Proteome of human bone marrow mesenchymal stem cells after high-intensity cyclic tensile strain and 24 h recovery

Primary mesenchymal stem cells from human bone marrow were grown on collagen-coated flexible membranes. They were stretched for one hour at 5 Hz (2.6–6.2% strain), a high-intensity regime, and harvested either at once or after 24 hours of recovery, each alongside unstrained controls. Before lysis, free cysteines were labelled with monobromobimane to probe protein conformation.

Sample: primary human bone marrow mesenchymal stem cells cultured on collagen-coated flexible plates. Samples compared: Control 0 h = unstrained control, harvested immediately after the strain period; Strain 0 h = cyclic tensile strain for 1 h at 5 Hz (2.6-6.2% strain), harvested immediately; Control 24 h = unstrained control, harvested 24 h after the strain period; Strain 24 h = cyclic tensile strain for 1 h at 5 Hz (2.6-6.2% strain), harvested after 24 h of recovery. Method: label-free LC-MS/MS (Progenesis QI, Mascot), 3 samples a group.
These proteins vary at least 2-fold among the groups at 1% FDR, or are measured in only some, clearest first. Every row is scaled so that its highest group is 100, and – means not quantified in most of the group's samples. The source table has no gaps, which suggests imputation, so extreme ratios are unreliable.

| gene | protein name | Control 0 h | Strain 0 h | Control 24 h | Strain 24 h |
| --- | --- | --- | --- | --- | --- |
| MT1B | Metallothionein-1B | 5 | 7 | 100 | 70 |
| MT1F | Metallothionein-1F | 6 | 9 | 100 | 84 |
| CCDC140 | Coiled-coil domain-containing protein 140 | 8 | 9 | 76 | 100 |
| MT1G | Metallothionein-1G | 15 | 21 | 94 | 100 |
| MT2A | Metallothionein-2 | 15 | 22 | 94 | 100 |
| MT1E | Metallothionein-1E | 15 | 21 | 95 | 100 |
| MT1M | Metallothionein-1M | 15 | 21 | 95 | 100 |
| MT1X | Metallothionein-1X | 15 | 22 | 95 | 100 |
| PLOD2 | Procollagen-lysine,2-oxoglutarate 5-dioxygenase 2 | 20 | 24 | 84 | 100 |
| MT1H | Metallothionein-1H | 16 | 25 | 100 | 89 |
| ZFYVE19 | Abscission/NoCut checkpoint regulator | 25 | 24 | 89 | 100 |
| ABCB6 | ATP-binding cassette sub-family B member 6, mitochondrial | 10 | 75 | 38 | 100 |
| LIMD1 | LIM domain-containing protein 1 | 99 | 100 | 18 | 51 |
| PCTP | Phosphatidylcholine transfer protein | 17 | 15 | 70 | 100 |
| EPN3 | Epsin-3 | 22 | 31 | 78 | 100 |
| TPT1 | Translationally-controlled tumor protein | 24 | 35 | 100 | 78 |
| BNIP3 | BCL2/adenovirus E1B 19 kDa protein-interacting protein 3 | 27 | 33 | 95 | 100 |
| UTP3 | Something about silencing protein 10 | 31 | 31 | 95 | 100 |
| ARFGAP2 | ADP-ribosylation factor GTPase-activating protein 2 | 28 | 31 | 72 | 100 |
| ACBD3 | Golgi resident protein GCP60 | 23 | 19 | 83 | 100 |
| ARL1 | ADP-ribosylation factor-like protein 1 | 29 | 30 | 73 | 100 |
| MBOAT2 | Membrane-bound glycerophospholipid O-acyltransferase 2 | 22 | 23 | 73 | 100 |
| PSME3 | Proteasome activator complex subunit 3 | 43 | 32 | 92 | 100 |
| GALK1 | Galactokinase | 58 | 100 | 17 | 23 |
| LOXL1 | Lysyl oxidase homolog 1 | 34 | 22 | 100 | 93 |
| APPL2 | DCC-interacting protein 13-beta | 47 | 39 | 91 | 100 |
| ETFA | Electron transfer flavoprotein subunit alpha, mitochondrial | 37 | 100 | 59 | 68 |
| DDX17 | Probable ATP-dependent RNA helicase DDX17 | 40 | 57 | 93 | 100 |
| ITPA | Inosine triphosphate pyrophosphatase | 29 | 40 | 99 | 100 |
| CCDC57 | Coiled-coil domain-containing protein 57 | 41 | 40 | 100 | 96 |
| TBC1D10A | TBC1 domain family member 10A | 31 | 36 | 73 | 100 |
| URI1 | Unconventional prefoldin RPB5 interactor 1 | 39 | 41 | 100 | 99 |
| PITHD1 | PITH domain-containing protein 1 | 41 | 36 | 100 | 77 |
| TBC1D17 | TBC1 domain family member 17 | 100 | 43 | 81 | 81 |
| FYCO1 | FYVE and coiled-coil domain-containing protein 1 | 47 | 38 | 90 | 100 |
| PGRMC1 | Membrane-associated progesterone receptor component 1 | 43 | 60 | 88 | 100 |
| ABCC4 | ATP-binding cassette sub-family C member 4 | 54 | 44 | 95 | 100 |
| IQGAP1 | Ras GTPase-activating-like protein IQGAP1 | 100 | 49 | 77 | 46 |
| ST6GALNAC1 | Alpha-N-acetylgalactosaminide alpha-2,6-sialyltransferase 1 | 100 | 46 | 86 | 49 |
| CRKL | Crk-like protein | 49 | 48 | 83 | 100 |
| PTMS | Parathymosin | 52 | 100 | 48 | 58 |

Metallothioneins, small cysteine-rich proteins that bind zinc and buffer oxidative stress, are prominent among the variable rows. They are low at harvest and high after 24 h in both unstrained and strained cells, so they mostly reflect time in culture after handling rather than strain itself. The collagen-modifying enzymes PLOD2 and LOXL1 follow the same pattern, whereas LIMD1 and galactokinase (GALK1) are higher in the immediately harvested groups.